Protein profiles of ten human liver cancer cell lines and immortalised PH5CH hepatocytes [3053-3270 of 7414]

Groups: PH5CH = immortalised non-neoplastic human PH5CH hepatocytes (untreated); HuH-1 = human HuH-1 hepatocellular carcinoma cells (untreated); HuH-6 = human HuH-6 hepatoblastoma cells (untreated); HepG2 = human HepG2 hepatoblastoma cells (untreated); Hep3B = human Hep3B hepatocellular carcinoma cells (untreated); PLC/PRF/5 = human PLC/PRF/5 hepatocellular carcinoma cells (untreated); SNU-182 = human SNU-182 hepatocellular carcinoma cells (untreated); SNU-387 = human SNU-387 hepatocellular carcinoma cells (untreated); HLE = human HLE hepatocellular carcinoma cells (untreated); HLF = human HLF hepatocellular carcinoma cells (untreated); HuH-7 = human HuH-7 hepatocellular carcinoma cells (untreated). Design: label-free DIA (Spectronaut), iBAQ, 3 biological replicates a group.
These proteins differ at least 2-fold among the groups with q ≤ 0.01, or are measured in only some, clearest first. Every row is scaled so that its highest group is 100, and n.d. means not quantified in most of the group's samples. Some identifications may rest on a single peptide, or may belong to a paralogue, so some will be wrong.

Symbol,Protein,PH5CH,HuH-1,HuH-6,HepG2,Hep3B,PLC/PRF/5,SNU-182,SNU-387,HLE,HLF,HuH-7
WDR48,WD repeat-containing protein 48,37,100,76,70,61,56,54,13,78,40,100
SRGAP2,SLIT-ROBO Rho GTPase-activating protein 2,65,18,48,31,38,19,41,100,57,54,30
PCYT1B,Choline-phosphate cytidylyltransferase B,45,47,59,56,31,52,21,100,28,21,35
SEC23IP,SEC23-interacting protein,41,51,28,50,28,100,50,61,40,30,44
UCKL1,Uridine-cytidine kinase-like 1,44,42,44,70,39,70,100,34,62,53,24
HIBCH,"3-hydroxyisobutyryl-CoA hydrolase, mitochondrial",28,84,42,100,34,60,37,28,29,33,44
WDCP,WD repeat and coiled-coil-containing protein,43,14,87,66,32,33,38,n.d.,94,100,15
RCC1,Regulator of chromosome condensation,38,100,85,59,58,36,30,44,59,61,64
MCCC2,"Methylcrotonoyl-CoA carboxylase beta chain, mitochondrial",28,100,32,86,40,51,62,30,38,39,63
NUDT19,Acyl-coenzyme A diphosphatase NUDT19,22,82,33,41,12,100,67,43,11,32,12
ILK,Scaffold protein ILK,65,42,59,42,50,33,56,100,81,80,52
DPP8,Dipeptidyl peptidase 8,79,85,21,40,100,100,100,66,28,26,80
C8orf82,UPF0598 protein C8orf82,49,100,30,87,37,49,30,37,22,21,43
HEATR5A,HEAT repeat-containing protein 5A,11,51,23,100,28,80,65,15,16,27,96
DEF6,Differentially expressed in FDCP 6 homolog,90,61,100,91,66,13,32,66,15,16,59
ACOT8,Acyl-coenzyme A thioesterase 8,32,20,49,40,28,27,28,100,33,44,38
FKBP1B,Peptidyl-prolyl cis-trans isomerase FKBP1B,40,27,100,44,13,35,21,n.d.,16,11,19
ECD,Protein ecdysoneless homolog,100,47,56,31,35,40,20,18,60,55,28
TMED9,Transmembrane emp24 domain-containing protein 9,29,25,100,75,33,56,56,46,33,38,60
TMCO1,Calcium load-activated calcium channel,42,100,73,70,75,79,27,49,35,44,67
COPRS,Coordinator of PRMT5 and differentiation stimulator,72,17,13,7,29,4,29,100,99,23,30
RASAL2,Ras GTPase-activating protein nGAP,93,70,35,25,64,47,66,43,100,100,26
LBR,Delta(14)-sterol reductase LBR,40,57,32,44,100,70,21,62,29,42,57
UBXN2A,UBX domain-containing protein 2A,24,8,100,15,13,56,8,41,8,10,31
AMOTL2,Angiomotin-like protein 2,100,16,39,31,40,8,48,66,72,44,47
MIDEAS,Mitotic deacetylase-associated SANT domain protein,93,49,52,64,65,13,43,71,49,42,100
SPG7,Mitochondrial inner membrane m-AAA protease component paraplegin,21,57,47,100,25,34,48,11,21,21,40
BICD2,Protein bicaudal D homolog 2,65,22,38,23,38,17,53,100,53,42,46
NUAK1,NUAK family SNF1-like kinase 1,12,n.d.,9,n.d.,16,11,100,25,n.d.,n.d.,11
ATPAF1,ATP synthase mitochondrial F1 complex assembly factor 1,44,100,50,67,20,43,36,33,78,74,53
CDC45,Cell division control protein 45 homolog,100,47,39,36,46,27,9,29,78,98,75
RHBDF1,Inactive rhomboid protein 1,32,11,11,5,1,15,27,100,31,17,19
PLEKHG2,Pleckstrin homology domain-containing family G member 2,15,6,n.d.,n.d.,42,5,100,n.d.,41,44,20
APEX2,DNA-(apurinic or apyrimidinic site) endonuclease 2,100,34,5,4,28,61,8,23,50,72,n.d.
HSPD1,"60 kDa heat shock protein, mitochondrial",38,42,50,100,50,50,41,34,34,30,47
DDX10,Probable ATP-dependent RNA helicase DDX10,49,100,87,71,44,86,91,28,95,80,52
KIF2A,Kinesin-like protein KIF2A,62,50,55,34,46,39,100,65,91,88,72
SUN1,SUN domain-containing protein 1,92,38,38,34,66,38,54,100,66,66,35
NOC3L,Nucleolar complex protein 3 homolog,65,87,73,73,49,75,53,25,100,96,66
KHSRP,Far upstream element-binding protein 2,49,26,32,30,100,16,25,46,50,29,76
VSIG1,V-set and immunoglobulin domain-containing protein 1,n.d.,100,n.d.,n.d.,5,n.d.,n.d.,n.d.,n.d.,n.d.,n.d.
TPP2,Tripeptidyl-peptidase 2,34,35,42,42,75,100,67,96,20,32,68
SUSD2,Sushi domain-containing protein 2,4,n.d.,19,11,n.d.,3,n.d.,5,n.d.,n.d.,100
MRNIP,MRN complex-interacting protein,22,13,34,39,n.d.,n.d.,55,18,100,78,22
REXO2,"Oligoribonuclease, mitochondrial",26,43,56,37,17,46,100,53,79,46,22
SLC25A6,ADP/ATP translocase 3,46,29,67,50,22,100,47,54,43,49,53
TSPAN14,Tetraspanin-14,78,35,100,92,29,8,58,1,31,15,81
ALKBH3,Alpha-ketoglutarate-dependent dioxygenase alkB homolog 3,63,62,26,22,100,n.d.,45,37,48,41,n.d.
ADH5,Alcohol dehydrogenase class-3,33,64,28,100,59,79,59,46,34,40,62
CAPS,Calcyphosin,n.d.,n.d.,n.d.,6,100,n.d.,n.d.,14,n.d.,n.d.,n.d.
PNPO,Pyridoxine-5'-phosphate oxidase,25,55,38,100,55,48,57,40,38,30,20
ULBP2,UL16-binding protein 2,7,n.d.,n.d.,n.d.,n.d.,n.d.,100,19,n.d.,n.d.,n.d.
GOT1,"Aspartate aminotransferase, cytoplasmic",34,37,40,58,98,100,24,47,34,25,58
RPUSD2,Pseudouridylate synthase RPUSD2,79,100,39,81,50,95,72,21,40,39,35
ACO2,"Aconitate hydratase, mitochondrial",59,41,49,100,60,44,55,83,34,28,57
BPNT1,"3'(2'),5'-bisphosphate nucleotidase 1",42,77,23,48,100,88,70,27,29,41,75
DBI,Acyl-CoA-binding protein,49,34,14,26,68,29,31,69,27,12,100
DDX11,ATP-dependent DNA helicase DDX11,100,92,77,n.d.,n.d.,12,n.d.,27,86,30,21
PCM1,Pericentriolar material 1 protein,26,31,23,51,43,100,16,30,69,42,66
MPPE1,Metallophosphoesterase 1,n.d.,41,73,n.d.,n.d.,17,100,n.d.,6,29,63
PUS7,Pseudouridylate synthase 7 homolog,59,100,46,72,54,76,38,33,35,35,68
TP53BP2,Apoptosis-stimulating of p53 protein 2,100,44,38,19,97,41,53,36,64,72,58
CAPZA2,F-actin-capping protein subunit alpha-2,43,29,45,45,56,100,48,76,49,43,56
DNAJC10,DnaJ homolog subfamily C member 10,44,22,58,78,61,100,72,61,45,53,44
SMC6,Structural maintenance of chromosomes protein 6,76,17,40,100,50,22,30,35,68,68,23
AKIRIN2,Akirin-2,100,45,88,13,20,12,n.d.,3,34,55,15
NOSTRIN,Nostrin,21,27,40,10,76,20,n.d.,n.d.,n.d.,n.d.,100
USP22,Ubiquitin carboxyl-terminal hydrolase 22,7,40,23,12,10,19,100,3,21,36,24
ADCK5,Uncharacterized aarF domain-containing protein kinase 5,42,n.d.,12,23,100,5,18,28,24,n.d.,31
SEZ6L2,Seizure 6-like protein 2,60,n.d.,n.d.,40,n.d.,12,100,6,n.d.,n.d.,n.d.
PRTG,Protogenin,n.d.,4,100,10,n.d.,n.d.,n.d.,n.d.,n.d.,n.d.,26
YIPF5,Protein YIPF5,16,18,22,22,14,22,46,100,18,16,22
DCAKD,Dephospho-CoA kinase domain-containing protein,16,27,56,100,26,56,78,65,14,26,25
EPS8L1,Epidermal growth factor receptor kinase substrate 8-like protein 1,n.d.,8,91,n.d.,39,n.d.,100,n.d.,n.d.,n.d.,n.d.
SIGIRR,Single Ig IL-1-related receptor,n.d.,n.d.,100,n.d.,48,n.d.,n.d.,11,5,n.d.,n.d.
C2,Complement C2,2,20,21,100,33,16,20,7,12,10,34
TSN,Translin,42,40,42,80,73,88,100,38,28,29,43
SH3RF1,E3 ubiquitin-protein ligase SH3RF1,94,26,54,n.d.,30,n.d.,10,11,100,95,52
ANP32B,Acidic leucine-rich nuclear phosphoprotein 32 family member B,72,66,68,65,58,47,37,100,51,48,53
COMMD6,COMM domain-containing protein 6,44,6,42,26,18,35,37,57,100,38,46
RAB24,Ras-related protein Rab-24,58,76,78,46,24,69,100,48,98,90,49
TFAP4,Transcription factor AP-4,100,86,61,60,57,13,2,30,16,27,34
PPP1R12B,Protein phosphatase 1 regulatory subunit 12B,35,34,100,67,54,46,40,66,22,23,61
MESD,LRP chaperone MESD,36,26,50,68,50,100,33,48,26,32,54
CMPK1,UMP-CMP kinase,26,64,38,44,51,73,47,66,33,27,100
HDDC2,5'-deoxynucleotidase HDDC2,28,46,54,55,68,100,68,91,97,82,30
THY1,Thy-1 membrane glycoprotein,58,n.d.,n.d.,n.d.,2,n.d.,n.d.,100,78,18,n.d.
HPSE,Heparanase,100,n.d.,n.d.,n.d.,17,7,9,n.d.,6,n.d.,n.d.
TPM3,Tropomyosin alpha-3 chain,52,35,45,20,61,15,54,100,51,34,39
CCDC22,Coiled-coil domain-containing protein 22,70,50,58,47,28,52,51,100,61,56,48
TAF7,Transcription initiation factor TFIID subunit 7,84,77,70,94,97,21,84,74,100,99,52
BPNT2,"Golgi-resident adenosine 3',5'-bisphosphate 3'-phosphatase",80,43,96,63,45,58,100,80,29,22,97
OSTC,Oligosaccharyltransferase complex subunit OSTC,23,45,52,70,47,100,47,36,32,32,50
TMPPE,Transmembrane protein with metallophosphoesterase domain,16,66,31,59,24,50,52,53,44,39,100
SV2A,Synaptic vesicle glycoprotein 2A,100,n.d.,23,11,5,n.d.,57,n.d.,n.d.,n.d.,n.d.
NRG1,"Pro-neuregulin-1, membrane-bound isoform",8,n.d.,24,n.d.,n.d.,n.d.,n.d.,n.d.,65,100,n.d.
SPAG9,C-Jun-amino-terminal kinase-interacting protein 4,41,27,35,36,29,68,34,100,78,62,46
ARF6,ADP-ribosylation factor 6,45,61,31,43,45,28,21,100,63,79,46
SOCS2,Suppressor of cytokine signaling 2,3,n.d.,100,n.d.,n.d.,2,3,n.d.,6,1,n.d.
ITGAV,Integrin alpha-V,41,14,23,17,43,17,37,60,47,20,100
LSM5,U6 snRNA-associated Sm-like protein LSm5,74,12,13,15,100,4,18,57,35,12,35
PPP1R9A,Neurabin-1,16,9,60,100,86,66,30,15,12,15,50
PAK4,Serine/threonine-protein kinase PAK 4,91,32,40,47,90,74,99,73,82,76,100
SGK3,Serine/threonine-protein kinase Sgk3,14,84,27,40,35,46,26,n.d.,16,12,100
HADH,"Hydroxyacyl-coenzyme A dehydrogenase, mitochondrial",51,36,64,100,52,54,83,58,19,31,46
RANBP6,Ran-binding protein 6,86,10,25,52,60,49,100,68,59,57,42
UQCRFS1,"Cytochrome b-c1 complex subunit Rieske, mitochondrial",54,89,52,100,26,63,76,45,57,58,59
GON4L,GON-4-like protein,59,100,86,28,74,30,7,44,35,40,48
SLC37A4,Glucose-6-phosphate exchanger SLC37A4,19,60,52,60,60,100,12,22,19,28,59
PPFIA3,Liprin-alpha-3,3,23,6,26,n.d.,100,14,n.d.,n.d.,n.d.,13
ERGIC1,Endoplasmic reticulum-Golgi intermediate compartment protein 1,39,26,39,34,28,54,100,68,47,39,57
TRAM1,Translocating chain-associated membrane protein 1,100,42,50,53,50,48,38,25,19,21,77
STOML2,"Stomatin-like protein 2, mitochondrial",34,51,55,53,39,100,47,85,29,31,51
RYBP,RING1 and YY1-binding protein,41,13,58,40,28,10,21,43,100,40,44
RAB2A,Ras-related protein Rab-2A,70,43,69,45,29,91,86,87,69,66,100
METTL13,eEF1A lysine and N-terminal methyltransferase,55,88,49,39,100,59,20,27,32,41,24
GASK1B,Golgi-associated kinase 1B,n.d.,n.d.,100,81,n.d.,n.d.,6,13,8,5,n.d.
DCBLD1,"Discoidin, CUB and LCCL domain-containing protein 1",26,22,12,73,75,18,53,100,12,16,83
ZNF106,Zinc finger protein 106,100,59,70,42,81,35,26,11,78,62,63
USP33,Ubiquitin carboxyl-terminal hydrolase 33,38,67,37,33,19,90,34,39,100,75,31
OFD1,Centriole and centriolar satellite protein OFD1,33,100,69,54,30,77,15,55,64,55,69
CUL4B,Cullin-4B,61,33,32,32,25,45,100,45,50,61,27
LMNB1,Lamin-B1,54,55,45,63,69,24,36,100,67,57,48
CYTH1,Cytohesin-1,39,33,16,45,17,76,100,62,45,29,34
UGGT2,UDP-glucose:glycoprotein glucosyltransferase 2,32,6,68,38,45,35,67,100,36,38,58
TFPI,Tissue factor pathway inhibitor,15,47,n.d.,100,10,92,n.d.,60,72,55,31
PEX19,Peroxisomal biogenesis factor 19,76,13,10,6,57,5,38,100,37,10,29
NUDT16L1,Tudor-interacting repair regulator protein,59,65,100,59,51,22,54,27,37,48,34
SEMA4C,Semaphorin-4C,10,n.d.,5,16,11,10,100,4,3,9,15
PARP2,Poly [ADP-ribose] polymerase 2,57,100,31,68,59,23,18,17,84,76,86
PMS1,PMS1 protein homolog 1,59,26,52,35,44,45,42,24,99,100,39
PDXK,Pyridoxal kinase,58,22,73,42,36,100,66,37,15,32,23
METAP2,Methionine aminopeptidase 2,63,86,94,31,60,58,51,29,100,77,83
RAD51,DNA repair protein RAD51 homolog 1,99,100,68,31,55,76,41,14,97,88,56
TSR1,Pre-rRNA-processing protein TSR1 homolog,68,100,69,58,38,46,32,18,42,79,38
PPP2R5E,Serine/threonine-protein phosphatase 2A 56 kDa regulatory subunit epsilon isoform,45,33,74,45,100,39,62,73,82,76,48
MTO1,"5-taurinomethyluridine-[tRNA] synthase subunit MTO1, mitochondrial",40,100,28,64,51,61,27,14,19,7,62
GAN,Gigaxonin,29,65,55,58,17,25,100,19,31,48,61
TMOD2,Tropomodulin-2,n.d.,n.d.,n.d.,n.d.,n.d.,n.d.,6,100,34,28,n.d.
SLC16A10,Monocarboxylate transporter 10,n.d.,n.d.,6,51,100,n.d.,n.d.,n.d.,n.d.,n.d.,77
NOB1,RNA-binding protein NOB1,58,61,60,96,42,31,38,25,100,77,58
PTPMT1,Phosphatidylglycerophosphatase and protein-tyrosine phosphatase 1,50,54,91,77,100,20,18,15,29,32,17
MTCL1,Microtubule cross-linking factor 1,100,15,17,19,21,82,51,51,70,98,11
PLEKHA3,Pleckstrin homology domain-containing family A member 3,34,47,18,44,5,75,100,55,48,48,35
ANKS1A,Ankyrin repeat and SAM domain-containing protein 1A,50,57,43,74,100,39,24,45,29,31,36
STK38,Serine/threonine-protein kinase 38,87,58,36,48,57,85,100,77,71,82,26
LAMC2,Laminin subunit gamma-2,6,n.d.,18,n.d.,n.d.,n.d.,100,25,n.d.,n.d.,n.d.
CDK12,Cyclin-dependent kinase 12,61,72,79,100,63,56,36,17,68,66,54
ATAD5,ATPase family AAA domain-containing protein 5,100,62,48,48,44,41,23,15,64,59,64
SLC33A1,Acetyl-coenzyme A transporter 1,47,72,38,65,100,100,71,43,14,19,57
NOC2L,Nucleolar complex protein 2 homolog,56,93,99,100,51,85,88,28,81,91,59
RAB17,Ras-related protein Rab-17,n.d.,n.d.,100,13,54,n.d.,n.d.,n.d.,n.d.,n.d.,11
STXBP4,Syntaxin-binding protein 4,41,35,20,68,100,70,43,22,95,80,94
TTC9,Tetratricopeptide repeat protein 9A,13,8,31,n.d.,12,8,100,n.d.,n.d.,n.d.,n.d.
PTTG1IP,Pituitary tumor-transforming gene 1 protein-interacting protein,22,7,74,20,30,28,37,29,100,30,43
BCL9,B-cell CLL/lymphoma 9 protein,36,53,22,n.d.,100,22,40,46,47,4,13
TBL2,Transducin beta-like protein 2,31,57,47,87,39,100,96,78,33,24,43
RAD54B,DNA repair and recombination protein RAD54B,100,84,100,13,27,34,50,21,53,24,24
CYGB,Cytoglobin,30,n.d.,n.d.,n.d.,14,n.d.,n.d.,100,n.d.,n.d.,43
FIS1,Mitochondrial fission 1 protein,32,49,28,29,21,37,98,100,34,24,35
FBXL12,F-box/LRR-repeat protein 12,50,50,31,74,100,15,32,28,30,24,92
PTX3,Pentraxin-related protein PTX3,100,n.d.,n.d.,n.d.,n.d.,n.d.,35,25,51,42,n.d.
TMEM63B,Mechanosensitive cation channel TMEM63B,38,41,32,73,60,100,18,91,52,66,38
PRRC2B,Protein PRRC2B,71,56,87,48,57,24,100,45,51,50,97
TBCE,Tubulin-specific chaperone E,48,44,25,29,45,100,32,18,30,49,35
RNF170,E3 ubiquitin-protein ligase RNF170,42,20,70,53,93,81,50,59,45,40,100
ZFYVE21,Zinc finger FYVE domain-containing protein 21,32,24,100,52,n.d.,70,78,6,50,69,n.d.
GRIPAP1,GRIP1-associated protein 1,44,29,36,38,36,45,36,74,44,50,100
XIAP,E3 ubiquitin-protein ligase XIAP,55,58,32,30,27,45,71,59,100,82,40
XPO5,Exportin-5,80,100,53,95,67,61,80,35,81,80,44
PYGL,"Glycogen phosphorylase, liver form",49,61,38,86,41,34,61,100,77,76,84
PLCD1,"1-phosphatidylinositol 4,5-bisphosphate phosphodiesterase delta-1",10,30,77,100,6,82,25,46,10,20,90
PDXDC1,Pyridoxal-dependent decarboxylase domain-containing protein 1,37,37,52,86,40,81,51,100,25,35,52
NAPG,Gamma-soluble NSF attachment protein,35,46,55,31,21,91,100,95,81,50,58
ABTB2,Ankyrin repeat and BTB/POZ domain-containing protein 2,6,n.d.,92,100,9,14,31,84,70,n.d.,n.d.
TMEM106B,Transmembrane protein 106B,40,43,57,22,81,47,85,100,56,60,52
THUMPD1,THUMP domain-containing protein 1,47,32,33,100,61,33,24,54,38,50,20
TSEN15,tRNA-splicing endonuclease subunit Sen15,30,49,67,46,57,46,35,19,91,100,15
TFG,Protein TFG,45,62,70,35,67,58,50,85,24,33,100
CPEB4,Cytoplasmic polyadenylation element-binding protein 4,59,52,83,35,29,56,98,11,100,96,63
MICA,MHC class I polypeptide-related sequence A,66,n.d.,n.d.,13,11,28,n.d.,n.d.,73,100,n.d.
DDX55,ATP-dependent RNA helicase DDX55,43,41,73,100,59,73,43,9,56,79,38
LRP12,Low-density lipoprotein receptor-related protein 12,100,n.d.,n.d.,n.d.,n.d.,n.d.,3,n.d.,n.d.,n.d.,n.d.
GATAD2B,Transcriptional repressor p66-beta,85,66,46,42,100,26,74,59,68,55,56
FNTB,Protein farnesyltransferase subunit beta,75,31,58,92,94,100,51,55,20,26,66
LAMA4,Laminin subunit alpha-4,29,13,21,31,20,28,93,100,19,21,34
NKAP,NF-kappa-B-activating protein,37,23,21,40,18,28,100,26,57,38,25
SLC30A10,Calcium/manganese antiporter SLC30A10,n.d.,n.d.,n.d.,18,74,7,n.d.,n.d.,n.d.,n.d.,100
GTF3C2,General transcription factor 3C polypeptide 2,49,60,100,83,48,64,57,30,51,50,39
ARHGEF2,Rho guanine nucleotide exchange factor 2,39,24,12,34,83,32,35,100,20,50,37
STAG1,Cohesin subunit SA-1,100,75,28,77,71,44,27,76,44,48,60
IDUA,Alpha-L-iduronidase,10,n.d.,n.d.,5,12,100,55,69,n.d.,10,19
MAP4K5,Mitogen-activated protein kinase kinase kinase kinase 5,69,47,34,35,23,38,100,59,59,60,34
MFSD9,Major facilitator superfamily domain-containing protein 9,80,13,41,100,66,41,31,52,6,7,70
LIG3,DNA ligase 3,42,85,100,63,65,41,39,62,34,37,59
MGAT4A,"Alpha-1,3-mannosyl-glycoprotein 4-beta-N-acetylglucosaminyltransferase A",n.d.,n.d.,17,100,59,35,n.d.,n.d.,n.d.,n.d.,35
AURKA,Aurora kinase A,74,43,100,35,49,86,23,21,42,65,46
NDRG4,Protein NDRG4,34,n.d.,7,n.d.,n.d.,29,n.d.,n.d.,50,n.d.,100
COG5,Conserved oligomeric Golgi complex subunit 5,44,43,19,65,30,74,54,100,27,36,29
TPMT,Thiopurine S-methyltransferase,38,54,31,74,55,100,48,38,34,36,29
TRUB1,Pseudouridylate synthase TRUB1,100,57,46,89,26,91,60,43,98,88,70
DARS2,"Aspartate--tRNA ligase, mitochondrial",67,100,41,47,60,100,22,31,37,62,34
PLBD2,Putative phospholipase B-like 2,28,34,61,50,32,100,35,47,13,29,53
PRRC2A,Protein PRRC2A,77,32,41,60,81,53,64,60,100,88,76
NFKBIA,NF-kappa-B inhibitor alpha,56,98,14,95,100,40,45,89,55,56,49
IRAK4,Interleukin-1 receptor-associated kinase 4,15,24,20,14,40,100,26,60,33,36,21
TP53I11,Tumor protein p53-inducible protein 11,5,n.d.,n.d.,n.d.,n.d.,10,83,100,n.d.,n.d.,n.d.
TIMM44,Mitochondrial import inner membrane translocase subunit TIM44,100,72,76,76,88,38,56,52,41,40,82
SMAD2,Mothers against decapentaplegic homolog 2,75,41,37,26,45,44,42,86,100,73,37
AKAP11,A-kinase anchor protein 11,73,27,29,30,35,68,30,100,88,98,22
COG6,Conserved oligomeric Golgi complex subunit 6,44,44,29,72,29,76,66,100,35,38,45
STT3B,Dolichyl-diphosphooligosaccharide--protein glycosyltransferase subunit STT3B,30,38,72,68,52,70,58,100,35,32,73
PDCD6IP,Programmed cell death 6-interacting protein,20,38,24,16,23,36,27,100,42,22,41
SSR3,Translocon-associated protein subunit gamma,29,47,49,55,43,100,32,51,35,32,35
UTP20,Small subunit processome component 20 homolog,67,82,70,100,46,62,51,29,78,86,56
STK17B,Serine/threonine-protein kinase 17B,11,n.d.,77,n.d.,n.d.,32,100,56,21,41,n.d.
CDC7,Cell division cycle 7-related protein kinase,52,50,66,19,26,30,42,79,95,100,48
BID,BH3-interacting domain death agonist,100,44,13,18,68,19,71,33,31,4,57